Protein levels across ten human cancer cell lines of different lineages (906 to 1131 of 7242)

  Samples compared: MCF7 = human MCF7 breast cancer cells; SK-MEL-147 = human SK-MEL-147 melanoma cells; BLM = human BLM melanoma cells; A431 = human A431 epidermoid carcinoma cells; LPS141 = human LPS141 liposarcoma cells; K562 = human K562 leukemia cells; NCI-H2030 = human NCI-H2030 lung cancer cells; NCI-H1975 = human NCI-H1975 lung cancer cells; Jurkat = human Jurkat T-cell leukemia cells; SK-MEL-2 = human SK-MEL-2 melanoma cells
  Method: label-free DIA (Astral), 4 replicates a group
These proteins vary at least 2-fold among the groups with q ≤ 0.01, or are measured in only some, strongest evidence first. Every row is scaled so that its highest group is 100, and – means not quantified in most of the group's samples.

gene	protein_name	MCF7	SK-MEL-147	BLM	A431	LPS141	K562	NCI-H2030	NCI-H1975	Jurkat	SK-MEL-2
TBC1D23	TBC1 domain family member 23	53	60	100	77	40	40	24	67	12	31
GPX1	Glutathione peroxidase 1	–	33	33	27	100	–	16	54	17	47
TCF12	Transcription factor 12	8	44	8	17	38	30	20	13	100	18
SLC39A14	Metal cation symporter ZIP14	15	98	100	54	70	40	49	32	36	92
BCAR1	Breast cancer anti-estrogen resistance protein 1	43	49	86	100	47	18	58	59	–	39
LRRC1	Leucine-rich repeat-containing protein 1	51	7	10	100	20	–	20	8	19	8
CPNE2	Copine-2	15	46	33	28	41	12	100	75	7	17
GNL1	Guanine nucleotide-binding protein-like 1	37	25	15	100	25	40	60	29	35	32
MPC2	Mitochondrial pyruvate carrier 2	38	10	31	35	52	100	16	60	81	59
USP15	Ubiquitin carboxyl-terminal hydrolase 15	48	45	86	40	26	100	32	36	23	36
CHID1	Chitinase domain-containing protein 1	51	100	52	32	22	70	14	62	31	86
CLTB	Clathrin light chain B	100	47	49	39	41	37	71	25	13	31
RND3	Rho-related GTP-binding protein RhoE	–	50	100	12	39	–	26	8	–	13
TUSC2	Tumor suppressor candidate 2	75	100	94	42	53	12	40	62	62	73
VWA8	von Willebrand factor A domain-containing protein 8	71	73	49	26	46	46	86	19	100	37
FHIP2A	FHF complex subunit HOOK interacting protein 2A	84	45	50	45	53	15	58	71	90	100
PAK1	Serine/threonine-protein kinase PAK 1	27	100	35	60	48	–	24	77	67	8
TRIO	Triple functional domain protein	27	100	49	46	61	–	35	82	14	14
HEATR5A	HEAT repeat-containing protein 5A	24	12	12	14	13	12	100	38	13	50
ARHGEF10	Rho guanine nucleotide exchange factor 10	21	47	41	41	100	8	63	46	–	39
PALS2	Protein PALS2	21	34	69	50	55	54	36	100	64	60
PIK3C2A	Phosphatidylinositol 4-phosphate 3-kinase C2 domain-containing subunit alpha	59	38	82	100	58	21	27	84	23	59
GGPS1	Geranylgeranyl pyrophosphate synthase	58	15	20	57	20	100	23	79	46	43
ACOT2/ACOT1	Acyl-coenzyme A thioesterase 2, mitochondrial	30	24	26	23	13	–	100	41	–	29
NUMB	Protein numb homolog	27	21	39	100	21	22	44	43	12	19
MFF	Mitochondrial fission factor	24	26	32	14	14	14	100	22	19	32
TNFAIP2	Tumor necrosis factor alpha-induced protein 2	–	35	8	100	28	10	–	29	–	–
ERGIC1	Endoplasmic reticulum-Golgi intermediate compartment protein 1	100	41	31	32	38	11	29	31	53	50
GAB2	GRB2-associated-binding protein 2	12	25	17	–	5	100	29	–	–	38
SPTBN2	Spectrin beta chain, non-erythrocytic 2	100	15	5	16	18	18	–	12	13	15
TARS2	Threonine--tRNA ligase, mitochondrial	84	39	32	85	22	84	43	100	39	33
PCYOX1	Prenylcysteine oxidase 1	100	25	32	48	31	16	62	40	27	49
ACOX3	Peroxisomal acyl-coenzyme A oxidase 3	100	27	52	25	20	16	26	28	70	37
RRM2	Ribonucleoside-diphosphate reductase subunit M2	31	46	83	36	100	24	88	23	30	27
ANKRD13A	Ankyrin repeat domain-containing protein 13A	18	61	69	61	45	50	22	100	40	13
UBLCP1	Ubiquitin-like domain-containing CTD phosphatase 1	19	62	49	50	69	57	76	30	45	100
GCDH	Glutaryl-CoA dehydrogenase, mitochondrial	29	27	30	17	24	33	15	100	38	24
DUS3L	tRNA-dihydrouridine(47) synthase [NAD(P)(+)]-like	14	47	43	34	45	98	81	100	75	97
ELF1	ETS-related transcription factor Elf-1	87	47	16	33	22	55	13	12	100	21
LSS	Lanosterol synthase	100	40	28	28	31	38	32	22	94	36
PDXDC1	Pyridoxal-dependent decarboxylase domain-containing protein 1	100	17	19	55	35	25	26	43	25	54
FMN1	Formin-1	10	9	–	5	13	–	–	4	–	100
DDX24	ATP-dependent RNA helicase DDX24	35	63	61	25	46	23	100	24	55	57
ITSN1	Intersectin-1	19	54	48	42	67	15	100	75	11	29
COX7A2L	Cytochrome c oxidase subunit 7A2-like, mitochondrial	85	52	100	60	49	43	67	46	18	47
ACBD5	Acyl-CoA-binding domain-containing protein 5	71	46	38	40	22	17	100	52	31	71
QDPR	Dihydropteridine reductase	10	33	27	18	14	26	15	24	20	100
GNPNAT1	Glucosamine 6-phosphate N-acetyltransferase	100	56	50	51	30	19	75	50	35	38
PARD3	Partitioning defective 3 homolog	61	47	67	63	48	15	100	53	36	–
UNC13D	Protein unc-13 homolog D	61	–	–	16	–	100	–	9	71	–
SHPK	Sedoheptulokinase	100	28	66	19	36	54	87	92	61	20
FUNDC2	FUN14 domain-containing protein 2	89	39	54	49	48	62	19	100	46	74
NDUFAF2	NADH dehydrogenase [ubiquinone] 1 alpha subcomplex assembly factor 2	47	15	44	33	27	100	30	75	49	52
EPS8	Epidermal growth factor receptor kinase substrate 8	41	53	49	44	66	–	12	93	–	100
SLC29A1	Equilibrative nucleoside transporter 1	19	19	24	100	20	27	38	16	48	19
DHRS4L1/DHRS4	Putative dehydrogenase/reductase SDR family member 4-like 1	71	14	30	16	15	19	100	42	26	27
KIF15	Kinesin-like protein KIF15	34	80	81	22	73	46	76	67	100	30
ARHGEF6	Rho guanine nucleotide exchange factor 6	–	3	–	–	3	13	–	–	100	5
SELENOT	Thioredoxin reductase-like selenoprotein T	100	45	46	76	84	11	24	47	57	71
NQO2	Ribosyldihydronicotinamide dehydrogenase [quinone]	9	11	17	22	20	100	46	21	27	48
HDGFL3	Hepatoma-derived growth factor-related protein 3	100	70	24	36	74	31	52	16	29	30
HUWE1	E3 ubiquitin-protein ligase HUWE1	54	30	33	69	45	35	24	100	37	45
CAMK4	Calcium/calmodulin-dependent protein kinase type IV	–	20	10	–	26	–	–	–	100	37
DOCK11	Dedicator of cytokinesis protein 11	10	–	11	–	12	100	–	42	30	9
SUCLG2	Succinate--CoA ligase [GDP-forming] subunit beta, mitochondrial	98	92	18	68	78	68	74	93	51	100
TK2	Thymidine kinase 2, mitochondrial	–	14	31	16	27	8	100	32	–	24
RANBP1	Ran-specific GTPase-activating protein	21	26	21	36	24	100	25	25	33	13
CTSA	Lysosomal protective protein	55	58	62	22	41	13	100	84	20	97
QNG1	Queuosine 5'-phosphate N-glycosylase/hydrolase	81	22	78	47	37	75	100	78	56	96
HMGN1	Non-histone chromosomal protein HMG-14	100	21	16	26	17	40	19	23	25	13
LAMB3	Laminin subunit beta-3	–	11	–	100	1	–	–	21	–	–
LAMP2	Lysosome-associated membrane glycoprotein 2	64	18	20	28	64	16	18	63	15	100
APOBEC3B/APOBEC3A	DNA dC->dU-editing enzyme APOBEC-3B	4	60	15	100	48	26	70	11	–	53
PLEKHA5	Pleckstrin homology domain-containing family A member 5	26	29	24	30	100	41	19	39	13	47
RPS6KA4	Ribosomal protein S6 kinase alpha-4	35	40	54	100	69	–	16	84	24	–
TACC2	Transforming acidic coiled-coil-containing protein 2	38	46	40	40	22	–	100	91	–	12
GNAO1	Guanine nucleotide-binding protein G(o) subunit alpha	–	9	–	–	76	–	76	18	36	100
PRAF2	PRA1 family protein 2	100	90	48	37	14	–	46	81	73	86
TMTC3	Protein O-mannosyl-transferase TMTC3	88	45	58	100	64	26	66	70	15	47
GABARAPL2	Gamma-aminobutyric acid receptor-associated protein-like 2	32	73	50	28	42	71	38	39	100	18
TSPO	Translocator protein	39	55	66	98	49	16	94	100	–	54
FLNA	Filamin-A	100	81	72	35	78	29	37	97	24	54
TSPAN31	Tetraspanin-31	23	9	–	9	100	7	–	6	–	9
DNM1	Dynamin-1	33	55	100	18	23	6	15	6	18	–
CRAT	Carnitine O-acetyltransferase	15	21	31	–	21	35	83	100	38	42
LRRC40	Leucine-rich repeat-containing protein 40	23	100	48	34	53	54	34	42	28	38
CCN2	CCN family member 2	5	25	16	–	100	–	46	16	–	40
DNAJC21	DnaJ homolog subfamily C member 21	42	48	30	78	45	100	57	72	56	13
LACTB	Serine beta-lactamase-like protein LACTB, mitochondrial	48	38	32	82	100	18	40	58	75	49
CCN1	CCN family member 1	5	100	62	51	75	–	21	21	–	10
SPECC1L	Cytospin-A	34	50	58	40	100	21	60	88	20	77
HOMER3	Homer protein homolog 3	34	75	66	73	59	9	62	100	23	31
FIS1	Mitochondrial fission 1 protein	100	21	16	17	11	34	34	58	16	46
CTSZ	Cathepsin Z	–	31	51	39	30	34	100	38	–	13
PRKCA	Protein kinase C alpha type	15	35	53	11	85	39	12	64	100	–
LBR	Delta(14)-sterol reductase LBR	22	28	36	47	31	100	26	27	59	21
DNM3	Dynamin-3	–	45	–	–	72	100	–	90	39	<1
UACA	Uveal autoantigen with coiled-coil domains and ankyrin repeats	53	31	33	77	91	–	37	100	14	30
PPP4R3A	Serine/threonine-protein phosphatase 4 regulatory subunit 3A	100	50	48	45	51	27	61	17	53	42
DHX30	ATP-dependent RNA helicase DHX30	32	94	100	22	71	97	68	72	43	95
MTMR2	Phosphatidylinositol-3,5-bisphosphate 3-phosphatase MTMR2	22	63	74	41	56	20	48	100	54	39
NUTF2	Nuclear transport factor 2	57	91	54	42	39	32	100	70	19	45
ACO2	Aconitate hydratase, mitochondrial	44	35	38	24	40	93	61	42	36	100
TSPAN13	Tetraspanin-13	100	27	–	41	15	26	21	11	11	6
CLDN3	Claudin-3	100	–	–	2	–	–	–	1	–	–
CYBC1	Cytochrome b-245 chaperone 1	100	28	15	47	32	17	35	33	81	45
TUFT1	Tuftelin	74	88	99	44	38	11	81	100	–	8
TPM4	Tropomyosin alpha-4 chain	73	58	51	35	96	17	97	100	39	34
PPT2	Lysosomal thioesterase PPT2	17	28	11	7	28	26	100	26	29	41
TJP1	Tight junction protein 1	68	48	48	93	100	25	53	79	–	36
ST3GAL4	CMP-N-acetylneuraminate-beta-galactosamide-alpha-2,3-sialyltransferase 4	24	24	15	11	14	8	11	14	11	100
CPD	Carboxypeptidase D	23	32	49	66	52	36	42	100	20	28
PTP4A1	Protein tyrosine phosphatase type IVA 1	71	22	26	22	21	21	100	21	15	54
IFIT1	Antiviral innate immune response effector IFIT1	–	9	8	100	16	–	–	99	9	15
CDK1	Cyclin-dependent kinase 1	25	46	100	26	37	36	32	40	37	28
PPP2R5A	Serine/threonine-protein phosphatase 2A 56 kDa regulatory subunit alpha isoform	77	11	34	80	42	100	67	54	95	74
ARF5	ADP-ribosylation factor 5	100	25	23	49	22	49	59	64	53	37
SERPINB9	Serpin B9	5	–	–	–	–	100	–	33	–	–
MTHFD1	C-1-tetrahydrofolate synthase, cytoplasmic	91	45	58	40	39	25	100	79	58	60
PRMT6	Protein arginine N-methyltransferase 6	100	14	11	28	20	31	11	–	9	17
MTIF2	Translation initiation factor IF-2, mitochondrial	46	31	28	46	33	100	62	38	16	56
CYP51A1	Lanosterol 14-alpha demethylase	60	64	36	100	15	26	45	46	26	75
GOLIM4	Golgi integral membrane protein 4	15	55	54	37	100	47	59	75	–	31
SIRT5	NAD-dependent protein deacylase sirtuin-5, mitochondrial	54	13	21	42	32	56	65	100	34	32
MYO1E	Unconventional myosin-Ie	20	98	44	53	70	–	20	70	–	100
RRM1	Ribonucleoside-diphosphate reductase large subunit	28	79	100	35	31	27	45	63	45	21
MYH14	Myosin-14	100	18	30	13	–	–	7	14	12	10
PPAT	Amidophosphoribosyltransferase	45	41	35	80	43	100	23	40	72	45
SIPA1L1	Signal-induced proliferation-associated 1-like protein 1	51	28	46	100	29	18	65	62	23	33
PSPC1	Paraspeckle component 1	87	100	41	37	50	63	24	72	72	79
SLC27A3	Long-chain fatty acid transport protein 3	46	–	–	12	–	–	–	6	–	100
F3	Tissue factor	–	–	–	100	8	–	–	4	–	–
AVEN	Cell death regulator Aven	40	74	63	68	100	13	57	67	87	61
IRS1	Insulin receptor substrate 1	100	41	28	7	18	–	31	18	–	9
SOX9	Transcription factor SOX-9	–	13	17	4	100	–	12	13	–	–
AGRN	Agrin	39	64	75	100	40	14	35	24	–	13
CALD1	Caldesmon	–	82	85	17	100	–	14	55	7	48
NADK2	NAD kinase 2, mitochondrial	45	24	26	48	38	52	34	100	46	16
TRIP12	E3 ubiquitin-protein ligase TRIP12	49	50	63	44	36	22	57	49	75	100
HIP1	Huntingtin-interacting protein 1	86	–	–	61	57	44	61	100	13	54
SORBS3	Vinexin	24	70	83	100	73	9	100	44	28	8
EIF2AK4	eIF-2-alpha kinase GCN2	20	100	37	74	65	36	99	44	25	81
FASN	Fatty acid synthase	100	42	25	78	33	23	21	24	22	33
SH2D4A	SH2 domain-containing protein 4A	26	7	100	76	69	–	92	80	–	–
SLC25A29	Mitochondrial basic amino acids transporter	100	15	23	8	14	–	27	19	25	27
FBXO22	F-box only protein 22	99	66	44	66	100	19	63	46	88	66
OXR1	Oxidation resistance protein 1	100	20	16	53	32	26	21	17	14	23
GDAP2	Ganglioside-induced differentiation-associated protein 2	36	32	29	89	45	31	16	21	38	100
CENPV	Centromere protein V	–	7	9	6	18	43	47	100	68	–
PFKL	ATP-dependent 6-phosphofructokinase, liver type	100	20	16	31	22	38	66	34	24	27
DERL3/DERL2	Derlin-3	82	75	100	30	59	9	46	67	45	62
ABI2	Abl interactor 2	86	60	100	47	83	10	55	74	33	41
TRMT1	tRNA (guanine(26)-N(2))-dimethyltransferase	24	57	28	45	55	61	61	100	37	45
GLRX	Glutaredoxin-1	9	51	33	24	83	6	20	30	100	68
NAE1	NEDD8-activating enzyme E1 regulatory subunit	18	96	55	77	55	56	84	100	79	84
SPRYD4	SPRY domain-containing protein 4	100	39	49	37	39	21	61	50	20	87
CUSTOS	Protein CUSTOS	51	60	80	54	40	61	18	61	100	41
TES	Testin	19	36	–	36	39	77	62	100	–	18
BCAT1	Branched-chain-amino-acid aminotransferase, cytosolic	–	85	50	35	100	83	–	20	70	4
SOAT1	Sterol O-acyltransferase 1	13	32	39	51	48	15	32	50	41	100
DGKA	Diacylglycerol kinase alpha	21	62	20	53	32	19	26	14	100	–
DECR1	2,4-dienoyl-CoA reductase [(3E)-enoyl-CoA-producing], mitochondrial	100	34	25	41	49	94	90	46	25	36
SNUPN	Snurportin-1	14	36	45	45	36	59	91	45	100	61
OSGEP	tRNA N6-adenosine threonylcarbamoyltransferase	27	41	43	18	32	64	100	65	57	45
CORO2A	Coronin-2A	55	11	–	37	20	100	13	45	30	–
OS9	Protein OS-9	42	24	25	26	100	30	19	27	18	16
MVD	Diphosphomevalonate decarboxylase	97	42	37	48	24	76	76	33	100	30
H2BK1/H2BC26	Histone H2B type 2-K1	17	39	26	45	11	40	–	11	100	27
ILK	Scaffold protein ILK	30	100	81	46	98	21	37	62	28	74
TMT1A	Thiol S-methyltransferase TMT1A	8	–	–	22	–	100	–	36	8	5
POGLUT3	Protein O-glucosyltransferase 3	23	60	100	15	85	35	94	78	–	66
PLSCR1	Phospholipid scramblase 1	10	23	37	100	66	48	31	23	9	42
CYFIP1	Cytoplasmic FMR1-interacting protein 1	86	72	100	80	83	34	83	78	23	94
GFPT1	Glutamine--fructose-6-phosphate aminotransferase [isomerizing] 1	47	25	32	57	100	76	42	28	58	42
TATDN3	Deoxyribonuclease TATDN3	–	8	10	19	14	100	25	25	81	14
IGF2R	Cation-independent mannose-6-phosphate receptor	22	21	40	37	47	63	54	52	48	100
COL6A1	Collagen alpha-1(VI) chain	–	6	43	–	100	–	6	40	–	8
CTSH	Pro-cathepsin H	25	–	–	100	–	50	9	–	–	29
TRIM16	Tripartite motif-containing protein 16	100	22	13	93	87	–	100	66	–	–
LRRC8A	Volume-regulated anion channel subunit LRRC8A	33	60	44	40	100	28	35	36	17	41
ACAD8	Isobutyryl-CoA dehydrogenase, mitochondrial	42	33	75	20	31	33	20	57	100	57
SERPINB5	Serpin B5	–	–	–	100	–	–	–	3	–	–
CACYBP	Calcyclin-binding protein	46	25	32	80	41	100	33	37	71	51
WDR44	WD repeat-containing protein 44	54	16	36	46	66	72	47	100	43	46
FAM111A	Serine protease FAM111A	20	59	98	52	100	14	29	77	53	50
EPHB2	Ephrin type-B receptor 2	15	30	95	44	100	–	6	58	–	–
ACSL3	Fatty acid CoA ligase Acsl3	26	68	46	39	43	61	55	34	33	100
RABGGTB	Geranylgeranyl transferase type-2 subunit beta	27	100	49	49	84	22	45	36	36	50
MMAB	Corrinoid adenosyltransferase MMAB	100	43	40	73	23	74	34	14	55	62
MICALL1	MICAL-like protein 1	28	100	38	35	55	28	26	27	27	14
SAMHD1	Deoxynucleoside triphosphate triphosphohydrolase SAMHD1	28	31	81	100	24	34	81	20	–	48
SCCPDH	Saccharopine dehydrogenase-like oxidoreductase	99	24	32	28	22	71	20	50	49	100
IRGQ	Immunity-related GTPase family Q protein	56	100	87	30	61	40	48	23	61	65
ABCB10	ATP-binding cassette sub-family B member 10, mitochondrial	26	24	28	25	17	100	17	52	97	31
NAV1	Neuron navigator 1	–	40	50	9	29	45	17	100	–	23
GCLC	Glutamate--cysteine ligase catalytic subunit	61	21	24	100	41	23	46	36	61	33
TUBB4A/TUBB/TUBB4B/…	Tubulin beta-4A chain	42	30	19	68	31	100	40	42	18	25
PNPO	Pyridoxine-5'-phosphate oxidase	100	25	15	72	39	37	38	31	44	34
USP11	Ubiquitin carboxyl-terminal hydrolase 11	51	59	24	29	30	35	34	50	100	83
GTF2B	Transcription initiation factor IIB	23	94	54	100	60	27	29	24	54	51
ACOT13	Acyl-coenzyme A thioesterase 13	40	17	19	14	25	53	100	26	42	24
S100A2	Protein S100-A2	–	10	–	100	–	–	–	1	–	–
UBA3	NEDD8-activating enzyme E1 catalytic subunit	19	87	33	70	63	57	56	100	73	84
HSP90AB2P	Putative heat shock protein HSP 90-beta 2	22	6	3	100	8	68	21	17	9	9
HMGCL	Hydroxymethylglutaryl-CoA lyase, mitochondrial	100	8	17	71	70	70	33	36	38	33
AAMDC	Mth938 domain-containing protein	43	31	37	16	33	30	32	100	23	11
HSPA4L	Heat shock 70 kDa protein 4L	21	24	34	43	33	100	66	62	53	33
OAT	Ornithine aminotransferase, mitochondrial	21	40	38	100	31	44	52	61	22	90
MYO1B	Unconventional myosin-Ib	100	60	75	85	38	–	39	49	23	63
ITPR3	Inositol 1,4,5-trisphosphate-gated calcium channel ITPR3	87	92	32	58	36	26	36	42	21	100
ALDH1A2	Retinal dehydrogenase 2	–	–	–	–	–	100	–	–	3	–
DHRS4	Dehydrogenase/reductase SDR family member 4	63	12	27	17	14	18	100	35	16	24
SLC3A2	Amino acid transporter heavy chain SLC3A2	26	27	51	83	100	65	47	63	91	94
PRKAR2B	cAMP-dependent protein kinase type II-beta regulatory subunit	10	24	–	–	8	100	23	–	24	47
FAM241B	Protein FAM241B	85	95	–	34	21	12	68	28	100	–
SKP2	S-phase kinase-associated protein 2	19	100	53	53	81	24	44	71	68	15
SELENOF	Selenoprotein F	15	100	57	97	100	59	21	33	53	55
RDH10	Retinol dehydrogenase 10	5	4	–	9	11	42	100	12	3	8
HEXB	Beta-hexosaminidase subunit beta	31	33	39	56	68	25	31	24	25	100
RAB27B	Ras-related protein Rab-27B	100	6	22	11	5	–	13	16	–	–
MAP4K4	Mitogen-activated protein kinase kinase kinase kinase 4	21	76	43	69	77	42	66	61	100	39
SCP2	Sterol carrier protein 2	60	47	45	73	100	23	44	37	76	37
PHLDB2	Pleckstrin homology-like domain family B member 2	–	50	52	67	62	–	–	100	–	14
BPNT2	Golgi-resident adenosine 3',5'-bisphosphate 3'-phosphatase	36	50	32	44	100	17	36	51	39	38
NECTIN2	Nectin-2	52	35	39	53	100	53	45	32	–	15
KIFBP	KIF-binding protein	83	53	100	79	52	46	85	70	24	25